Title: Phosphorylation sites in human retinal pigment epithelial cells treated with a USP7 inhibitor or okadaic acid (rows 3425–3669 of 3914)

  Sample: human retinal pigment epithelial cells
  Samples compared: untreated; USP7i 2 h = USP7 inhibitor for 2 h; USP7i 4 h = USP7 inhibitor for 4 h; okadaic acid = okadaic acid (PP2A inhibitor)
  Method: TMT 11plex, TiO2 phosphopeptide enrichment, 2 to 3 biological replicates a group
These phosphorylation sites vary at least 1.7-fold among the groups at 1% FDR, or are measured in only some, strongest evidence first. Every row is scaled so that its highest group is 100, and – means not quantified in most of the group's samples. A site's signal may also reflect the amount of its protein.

symbol	residue	protein_id	protein	untreated	USP7i 2 h	USP7i 4 h	okadaic acid
ITPRID2	S668	P28290	Protein ITPRID2	100	59	54	74
REXO1	S422	Q8N1G1	RNA exonuclease 1 homolog	100	87	81	53
DTL	S512	Q9NZJ0	Denticleless protein homolog	100	55	68	66
AHNAK2	S5706	Q8IVF2	Protein AHNAK2	49	63	100	83
CHMP7	S417	Q8WUX9	Charged multivesicular body protein 7	82	61	56	100
ACD	S25	Q96AP0	Adrenocortical dysplasia protein homolog	67	83	100	55
HIRIP3	T84 and/or S87	Q9BW71	HIRA-interacting protein 3	100	56	65	78
URB1	S9	O60287	Nucleolar pre-ribosomal-associated protein 1	52	82	100	56
SON	S1076	P18583	Protein SON	55	90	100	89
RBM15	S722	Q96T37	RNA-binding protein 15	53	96	100	100
ZRANB2	S188	O95218	Zinc finger Ran-binding domain-containing protein 2	87	100	94	54
GIT1	S592	Q9Y2X7	ARF GTPase-activating protein GIT1	100	86	72	56
EEF2	T57	P13639	Elongation factor 2	58	68	70	100
CAAP1	S89	Q9H8G2	Caspase activity and apoptosis inhibitor 1	73	100	66	42
MOGS	T18	Q13724	Mannosyl-oligosaccharide glucosidase	57	63	83	100
MARCHF7	S164	Q9H992	E3 ubiquitin-protein ligase MARCHF7	55	64	65	100
DLC1	S946	Q96QB1	Rho GTPase-activating protein 7	100	75	60	55
LIMK1	S298	P53667	LIM domain kinase 1	100	75	57	70
HUWE1	S2362	Q7Z6Z7	E3 ubiquitin-protein ligase HUWE1	100	76	56	54
IQSEC1	S417	Q6DN90	IQ motif and SEC7 domain-containing protein 1	73	89	100	57
TRIOBP	S1949	Q9H2D6	TRIO and F-actin-binding protein	54	84	83	100
PDS5A	T1208	Q29RF7	Sister chromatid cohesion protein PDS5 homolog A	48	77	88	100
HJURP	S473	Q8NCD3	Holliday junction recognition protein	66	75	100	56
ARHGAP29	S171	Q52LW3	Rho GTPase-activating protein 29	100	82	80	56
CCAR2	S687	Q8N163	Cell cycle and apoptosis regulator protein 2	100	84	79	54
RPL29	S31	P47914	Large ribosomal subunit protein eL29	43	94	100	48
IGF2R	S2466	P11717	Cation-independent mannose-6-phosphate receptor	52	45	63	100
KLHDC4	S413	Q8TBB5	Kelch domain-containing protein 4	100	81	45	91
FRMD6	S371	Q96NE9	FERM domain-containing protein 6	43	97	100	69
MAP4K4	S715	O95819	Mitogen-activated protein kinase kinase kinase kinase 4	67	57	69	100
ARFGEF1	S397	Q9Y6D6	Brefeldin A-inhibited guanine nucleotide-exchange protein 1	100	61	55	93
PLEKHA5	S596	Q9HAU0	Pleckstrin homology domain-containing family A member 5	79	47	53	100
AFDN	S181	P55196	Afadin	48	76	61	100
TRIP4	S341	Q15650	Activating signal cointegrator 1	54	57	56	100
BAG3	S269	O95817	BAG family molecular chaperone regulator 3	54	67	84	100
AHNAK	S18	Q09666	Neuroblast differentiation-associated protein AHNAK	68	48	67	100
NHSL3	S979	Q9P206	NHS-like protein 3	58	74	81	100
NHSL1	S1495	Q5SYE7	NHS-like protein 1	47	68	64	100
SUCO	S1229	Q9UBS9	SUN domain-containing ossification factor	87	51	55	100
WAPL	T385	Q7Z5K2	Wings apart-like protein homolog	59	51	49	100
MIA2/CTAGE4/CTAGE6/…	T1009	Q96PC5	Melanoma inhibitory activity protein 2	53	73	100	90
PAPOLG	S684	Q9BWT3	Poly(A) polymerase gamma	54	67	59	100
RAI1	S1590	Q7Z5J4	Retinoic acid-induced protein 1	55	100	90	87
THRAP3	T874	Q9Y2W1	Thyroid hormone receptor-associated protein 3	52	56	52	100
NUP98	S1018	P52948	Nuclear pore complex protein Nup98-Nup96	48	55	58	100
RANGAP1	S24	P46060	Ran GTPase-activating protein 1	44	100	93	57
ANKHD1	T1653	Q8IWZ3	Ankyrin repeat and KH domain-containing protein 1	56	75	100	77
TOP2A	S4	P11388	DNA topoisomerase 2-alpha	100	61	51	55
SMTN	S277	P53814	Smoothelin	48	52	70	100
NEK4	S340	P51957	Serine/threonine-protein kinase Nek4	65	91	100	52
HYPK	S30	Q9NX55	Huntingtin-interacting protein K	72	73	51	100
YLPM1	S1303	P49750	YLP motif-containing protein 1	100	69	50	100
PSMD3	S6	O43242	26S proteasome non-ATPase regulatory subunit 3	43	65	63	100
MYO9B	S2	Q13459	Unconventional myosin-IXb	51	51	63	100
MYCBP2	S3478	O75592	E3 ubiquitin-protein ligase MYCBP2	44	70	100	71
MAP4	S825	P27816	Microtubule-associated protein 4	55	67	68	100
CHD4	T703	Q14839	Chromodomain-helicase-DNA-binding protein 4	54	67	100	81
PCF11	S777	O94913	Pre-mRNA cleavage complex 2 protein Pcf11	57	82	100	92
KIF1C	S674 and/or S676	O43896	Kinesin-like protein KIF1C	100	76	68	57
DLG5	S900	Q8TDM6	Disks large homolog 5	75	77	54	100
ZNF227	S91 and/or S92	Q86WZ6	Zinc finger protein 227	100	56	75	65
RTKN2	S571	Q8IZC4	Rhotekin-2	50	56	60	100
RBM34	S146	P42696	RNA-binding protein 34	56	100	94	68
BAD	S118	Q92934	Bcl2-associated agonist of cell death	56	100	89	64
DSG2	S551	Q14126	Desmoglein-2	44	64	51	100
RIF1	S2196	Q5UIP0	Telomere-associated protein RIF1	53	76	83	100
HASPIN	S147	Q8TF76	Serine/threonine-protein kinase haspin	100	71	54	64
TMPO	S436	P42166	Lamina-associated polypeptide 2, isoform alpha	57	100	99	89
STK10	S13	O94804	Serine/threonine-protein kinase 10	48	92	92	100
BCLAF1	S414	Q9NYF8	Bcl-2-associated transcription factor 1	53	59	100	76
PLCE1	T2297	Q9P212	1-phosphatidylinositol 4,5-bisphosphate phosphodiesterase epsilon-1	100	80	70	57
UBA1	S13	P22314	Ubiquitin-like modifier-activating enzyme 1	59	100	89	49
GTF3C1	S1653	Q12789	General transcription factor 3C polypeptide 1	81	84	100	54
AKAP9	T3477	Q99996	A-kinase anchor protein 9	68	61	50	100
AFF4	S549	Q9UHB7	AF4/FMR2 family member 4	100	88	79	56
MACO1	S244	Q8N5G2	Macoilin	52	95	100	99
ERCC5	S526	P28715	DNA excision repair protein ERCC-5	93	64	53	100
DLGAP5	T639 and/or S642	Q15398	Disks large-associated protein 5	51	69	100	49
SPECC1	S847	Q5M775	Cytospin-B	51	87	100	82
TBC1D2B	S317	Q9UPU7	TBC1 domain family member 2B	59	52	58	100
CEP170	S862	Q5SW79	Centrosomal protein of 170 kDa	48	64	61	100
TRIO	S2492	O75962	Triple functional domain protein	59	64	51	100
PLEKHA5	T857	Q9HAU0	Pleckstrin homology domain-containing family A member 5	75	90	100	56
ARHGDIA	S34	P52565	Rho GDP-dissociation inhibitor 1	47	80	66	100
MKI67	S2827	P46013	Proliferation marker protein Ki-67	100	59	55	76
CD2BP2	S46	O95400	CD2 antigen cytoplasmic tail-binding protein 2	83	51	42	100
AFAP1	S679	Q8N556	Actin filament-associated protein 1	100	75	64	52
ANKS6	S657	Q68DC2	Ankyrin repeat and SAM domain-containing protein 6	52	64	71	100
LMO7	S709	Q8WWI1	LIM domain only protein 7	57	67	100	64
MARCKS	S163	P29966	Myristoylated alanine-rich C-kinase substrate	47	100	94	95
ZC3HC1	S498	Q86WB0	Zinc finger C3HC-type protein 1	47	71	65	100
PYGB	S8	P11216	Glycogen phosphorylase, brain form	55	100	90	77
PAGR1	S227	Q9BTK6	PAXIP1-associated glutamate-rich protein 1	60	51	78	100
SOWAHC	S226	Q53LP3	Ankyrin repeat domain-containing protein SOWAHC	100	44	42	72
ELK3	S396	P41970	ETS domain-containing protein Elk-3	55	73	100	48
AP3D1	S636	O14617	AP-3 complex subunit delta-1	100	75	63	56
KTI12	S184	Q96EK9	Protein KTI12 homolog	52	81	100	99
EIF4ENIF1	S577	Q9NRA8	Eukaryotic translation initiation factor 4E transporter	48	62	76	100
CCDC9B	S392	Q6ZUT6	Coiled-coil domain-containing protein 9B	55	77	91	100
NUP153	S320	P49790	Nuclear pore complex protein Nup153	53	75	100	65
DOK1	S291	Q99704	Docking protein 1	57	89	100	68
AHNAK2	S365	Q8IVF2	Protein AHNAK2	48	69	88	100
WIZ	S1127	O95785	Protein Wiz	70	52	65	100
RBM34	S28	P42696	RNA-binding protein 34	100	58	54	60
CLCN7	S61	P51798	H(+)/Cl(-) exchange transporter 7	100	71	64	57
SYNPO	S833	Q8N3V7	Synaptopodin	50	60	83	100
YEATS2	S372	Q9ULM3	YEATS domain-containing protein 2	100	67	68	57
MAP1B	S1427	P46821	Microtubule-associated protein 1B	50	80	100	89
SRSF4	S431	Q08170	Serine/arginine-rich splicing factor 4	100	69	54	94
DSG2	S700	Q14126	Desmoglein-2	57	46	50	100
WIZ	S1134	O95785	Protein Wiz	95	56	63	100
SRPRA	S473	P08240	Signal recognition particle receptor subunit alpha	47	68	100	52
NAB2	S159 and/or S162	Q15742	NGFI-A-binding protein 2	66	100	56	99
SPRTN	S268	Q9H040	DNA-dependent metalloprotease SPRTN	54	83	100	64
LMO7	S882	Q8WWI1	LIM domain only protein 7	54	88	100	55
EIF4H	S21	Q15056	Eukaryotic translation initiation factor 4H	56	84	85	100
GRK6/GRK5	S484	P43250	G protein-coupled receptor kinase 6	67	54	62	100
UHRF1	S95	Q96T88	E3 ubiquitin-protein ligase UHRF1	100	66	55	89
AKAP12	T1115	Q02952	A-kinase anchor protein 12	60	84	100	56
PPP1R12A	S445	O14974	Protein phosphatase 1 regulatory subunit 12A	100	58	54	83
BOD1L1	S1077	Q8NFC6	Biorientation of chromosomes in cell division protein 1-like 1	63	68	51	100
OPTN	S342	Q96CV9	Optineurin	54	92	98	100
IRF2BP2	S175	Q7Z5L9	Interferon regulatory factor 2-binding protein 2	100	63	57	83
NRP1	T919	O14786	Neuropilin-1	57	61	100	96
TMEM245	S12 and/or S16	Q9H330	Transmembrane protein 245	60	50	59	100
LMNB1/LMNB2	S395	P20700	Lamin-B1	100	65	53	63
MACO1	S332	Q8N5G2	Macoilin	100	61	56	97
CFL1	S3	P23528	Cofilin-1	41	72	100	43
SRRT	T544	Q9BXP5	Serrate RNA effector molecule homolog	79	97	100	57
LIMCH1	S718	Q9UPQ0	LIM and calponin homology domains-containing protein 1	84	100	71	50
TCOF1	S1257	Q13428	Treacle protein	100	72	69	57
TNKS1BP1	T1282	Q9C0C2	182 kDa tankyrase-1-binding protein	57	76	73	100
SMARCAD1	S127	Q9H4L7	SWI/SNF-related matrix-associated actin-dependent regulator of chromatin subfamily A containing DEAD/H box 1	100	68	75	52
RBMX/RBMXL1	S326	P38159	RNA-binding motif protein, X chromosome	70	59	56	100
FGD6	S692	Q6ZV73	FYVE, RhoGEF and PH domain-containing protein 6	100	53	53	75
PEAK1	S568	Q9H792	Inactive tyrosine-protein kinase PEAK1	68	87	100	55
HNRNPA1/HNRNPA1L2	S22	P09651	Heterogeneous nuclear ribonucleoprotein A1	48	100	80	59
KRT8	T26	P05787	Keratin, type II cytoskeletal 8	49	82	100	73
EPB41L3	S760 and/or T761	Q9Y2J2	Band 4.1-like protein 3	100	72	55	99
PARVA	S4	Q9NVD7	Alpha-parvin	55	93	83	100
SHCBP1	S634	Q8NEM2	SHC SH2 domain-binding protein 1	79	53	54	100
DOCK7	S30	Q96N67	Dedicator of cytokinesis protein 7	72	57	57	100
SLC19A1	S485	P41440	Reduced folate transporter	54	62	100	87
CEP170	S785	Q5SW79	Centrosomal protein of 170 kDa	94	100	84	54
LRRFIP1	S68	Q32MZ4	Leucine-rich repeat flightless-interacting protein 1	100	98	86	56
SYNE2	S2781	Q8WXH0	Nesprin-2	43	100	95	64
CASP8AP2	S567	Q9UKL3	CASP8-associated protein 2	100	60	57	73
DNMBP	S1379	Q6XZF7	Dynamin-binding protein	100	60	53	82
MAP1B	S2327	P46821	Microtubule-associated protein 1B	50	100	79	76
LARP1	S1056	Q6PKG0	La-related protein 1	52	50	63	100
FXR1	S420	P51114	RNA-binding protein FXR1	47	78	63	100
SLBP	S247	Q14493	Histone RNA hairpin-binding protein	87	67	50	100
MSH6	S830	P52701	DNA mismatch repair protein Msh6	71	84	100	51
LMO7	S249	Q8WWI1	LIM domain only protein 7	98	100	75	55
AHNAK2	S4710	Q8IVF2	Protein AHNAK2	45	55	100	78
AHNAK2	S4046	Q8IVF2	Protein AHNAK2	55	54	56	100
EPS15	S324	P42566	Epidermal growth factor receptor substrate 15	57	87	100	71
PPP1R18	T199	Q6NYC8	Phostensin	48	74	100	82
UHRF1	S651	Q96T88	E3 ubiquitin-protein ligase UHRF1	54	76	66	100
DST	S2116	Q03001	Dystonin	59	55	71	100
RBBP6	S1626	Q7Z6E9	E3 ubiquitin-protein ligase RBBP6	52	62	53	100
RIF1	S1616	Q5UIP0	Telomere-associated protein RIF1	66	62	53	100
CCDC15	S709	Q0P6D6	Coiled-coil domain-containing protein 15	54	81	100	73
ZNF148	S665	Q9UQR1	Zinc finger protein 148	93	92	100	57
MAP2K4	S80	P45985	Dual specificity mitogen-activated protein kinase kinase 4	57	70	66	100
CD276	S525	Q5ZPR3	CD276 antigen	56	100	96	81
RB1	T356	P06400	Retinoblastoma-associated protein	100	71	57	67
MAP1B	T1066	P46821	Microtubule-associated protein 1B	52	65	100	59
AKAP13	S807	Q12802	A-kinase anchor protein 13	100	67	64	43
ZC3H12C/ZC3H12B	S491	Q9C0D7	Probable ribonuclease ZC3H12C	97	98	100	56
KIAA0930	S353	Q6ICG6	Uncharacterized protein KIAA0930	100	83	79	58
SRRM2	S1522	Q9UQ35	Serine/arginine repetitive matrix protein 2	100	73	57	54
NEBL	S870 and/or S874	O76041	Nebulette	100	48	47	64
SMC3	S1074	Q9UQE7	Structural maintenance of chromosomes protein 3	72	78	100	54
TAF15	S180	Q92804	TATA-binding protein-associated factor 2N	93	59	57	100
ZZEF1	S984	O43149	Zinc finger ZZ-type and EF-hand domain-containing protein 1	100	85	44	68
EPS15L1	S377	Q9UBC2	Epidermal growth factor receptor substrate 15-like 1	58	58	52	100
SART3	S10	Q15020	Spliceosome associated factor 3, U4/U6 recycling protein	100	95	98	58
CTTNBP2NL	S549	Q9P2B4	CTTNBP2 N-terminal-like protein	57	76	100	81
LMO7	T1048	Q8WWI1	LIM domain only protein 7	100	75	62	46
SRSF4/SRSF5/SRSF6	S113	Q08170	Serine/arginine-rich splicing factor 4	55	100	79	90
UBE4B	T27	O95155	Ubiquitin conjugation factor E4 B	74	66	51	100
TNKS1BP1	S695	Q9C0C2	182 kDa tankyrase-1-binding protein	–	44	45	100
SF3B1	T434	O75533	Splicing factor 3B subunit 1	57	52	45	100
PDS5B	S1383	Q9NTI5	Sister chromatid cohesion protein PDS5 homolog B	83	96	100	57
TCEA1	S57	P23193	Transcription elongation factor A protein 1	50	86	66	100
GCN1	S2657	Q92616	Stalled ribosome sensor GCN1	63	71	100	51
SUCO	S1081	Q9UBS9	SUN domain-containing ossification factor	83	91	100	54
TOP2A	S1106	P11388	DNA topoisomerase 2-alpha	100	78	82	55
BCLAF1	S196	Q9NYF8	Bcl-2-associated transcription factor 1	56	74	88	100
SCRIB	S1486	Q14160	Protein scribble homolog	55	51	100	47
SPEN	S1918	Q96T58	Msx2-interacting protein	97	58	58	100
TGS1	S85 and/or S89	Q96RS0	Trimethylguanosine synthase	54	56	65	100
ZC2HC1A	S292	Q96GY0	Zinc finger C2HC domain-containing protein 1A	55	64	79	100
RFC1	S366	P35251	Replication factor C subunit 1	100	77	75	55
TPM4	T241	P67936	Tropomyosin alpha-4 chain	63	69	56	100
PHLDB1	S334	Q86UU1	Pleckstrin homology-like domain family B member 1	55	84	100	98
CDHR2	Y200	Q9BYE9	Cadherin-related family member 2	88	90	100	48
MAP7D1	S442	Q3KQU3	MAP7 domain-containing protein 1	57	69	100	88
CEP192	S804	Q8TEP8	Centrosomal protein of 192 kDa	50	97	100	89
SH3PXD2A	S644	Q5TCZ1	SH3 and PX domain-containing protein 2A	100	75	59	50
RPS27/RPS27L	S78	P42677	Small ribosomal subunit protein eS27	49	62	100	54
ESS2	S292	Q96DF8	Splicing factor ESS-2 homolog	95	57	90	100
BCL2L12	S158	Q9HB09	Bcl-2-like protein 12	93	72	53	100
CDCA3	S222	Q99618	Cell division cycle-associated protein 3	54	90	98	100
ANKS1A	S661	Q92625	Ankyrin repeat and SAM domain-containing protein 1A	100	85	67	56
MCM7	S678	P33993	DNA replication licensing factor MCM7	51	54	55	100
CEP43	T169	O95684	Centrosomal protein 43	56	80	100	95
LMNB1/LMNB2	S391	P20700	Lamin-B1	100	63	54	59
DBN1	S601	Q16643	Drebrin	84	54	45	100
MAP7D1	S86	Q3KQU3	MAP7 domain-containing protein 1	100	77	55	55
PAK4	S167	O96013	Serine/threonine-protein kinase PAK 4	57	86	63	100
UBA6	S36	A0AVT1	Ubiquitin-like modifier-activating enzyme 6	53	63	56	100
RANBP2	S1400	P49792	E3 SUMO-protein ligase RanBP2	100	71	55	73
RIC1	S995	Q4ADV7	Guanine nucleotide exchange factor subunit RIC1	53	78	74	100
MKI67	T1775	P46013	Proliferation marker protein Ki-67	86	92	100	51
RAB34	S241	Q9BZG1	Ras-related protein Rab-34	56	95	100	68
CLSPN	S1316	Q9HAW4	Claspin	57	90	91	100
UBR4	T1761	Q5T4S7	E3 ubiquitin-protein ligase UBR4	64	59	49	100
PPRC1	S1076	Q5VV67	Peroxisome proliferator-activated receptor gamma coactivator-related protein 1	50	76	100	54
ARHGAP12	S617	Q8IWW6	Rho GTPase-activating protein 12	55	78	74	100
BICC1	S679	Q9H694	Protein bicaudal C homolog 1	64	57	59	100
RAD51AP1	S294	Q96B01	RAD51-associated protein 1	68	70	100	52
TJP2	S292 and/or S294 and/or S296	Q9UDY2	Tight junction protein 2	100	61	51	56
SAFB2	S603	Q14151	Scaffold attachment factor B2	87	81	100	52
RRAS2	S186	P62070	Ras-related protein R-Ras2	100	70	57	78
SLMAP	S148	Q14BN4	Sarcolemmal membrane-associated protein	54	69	70	100
WASHC2A	S552	Q641Q2	WASH complex subunit 2A	59	48	72	100
SQSTM1	S207	Q13501	Sequestosome-1	52	77	82	100
RBM10	S710	P98175	RNA-binding protein 10	54	67	100	82
SRXN1	T133	Q9BYN0	Sulfiredoxin-1	46	55	100	80
PPHLN1	S121	Q8NEY8	Periphilin-1	100	65	55	65
EIF4ENIF1	S342	Q9NRA8	Eukaryotic translation initiation factor 4E transporter	100	89	54	95
MAP4	S330	P27816	Microtubule-associated protein 4	54	77	66	100
CDC42EP1	T367	Q00587	Cdc42 effector protein 1	53	96	100	93
UBE2O	S115	Q9C0C9	(E3-independent) E2 ubiquitin-conjugating enzyme	100	49	50	52
ANXA1	T24	P04083	Annexin A1	54	49	54	100
SCYL2	T679	Q6P3W7	SCY1-like protein 2	56	82	60	100
ALKBH5	S371	Q6P6C2	RNA demethylase ALKBH5	97	65	57	100
TUBA1B/TUBA1A/TUBA3D/…	S48	P68363	Tubulin alpha-1B chain	51	81	100	69
ARHGEF2	S174 and/or S177	Q92974	Rho guanine nucleotide exchange factor 2	56	71	100	98
STRAP	S335 and/or S338	Q9Y3F4	Serine-threonine kinase receptor-associated protein	51	86	65	100
DNMBP	T688	Q6XZF7	Dynamin-binding protein	46	55	46	100
AHNAK	S5857	Q09666	Neuroblast differentiation-associated protein AHNAK	66	91	100	54
UGP2	S13	Q16851	UTP--glucose-1-phosphate uridylyltransferase	57	95	79	100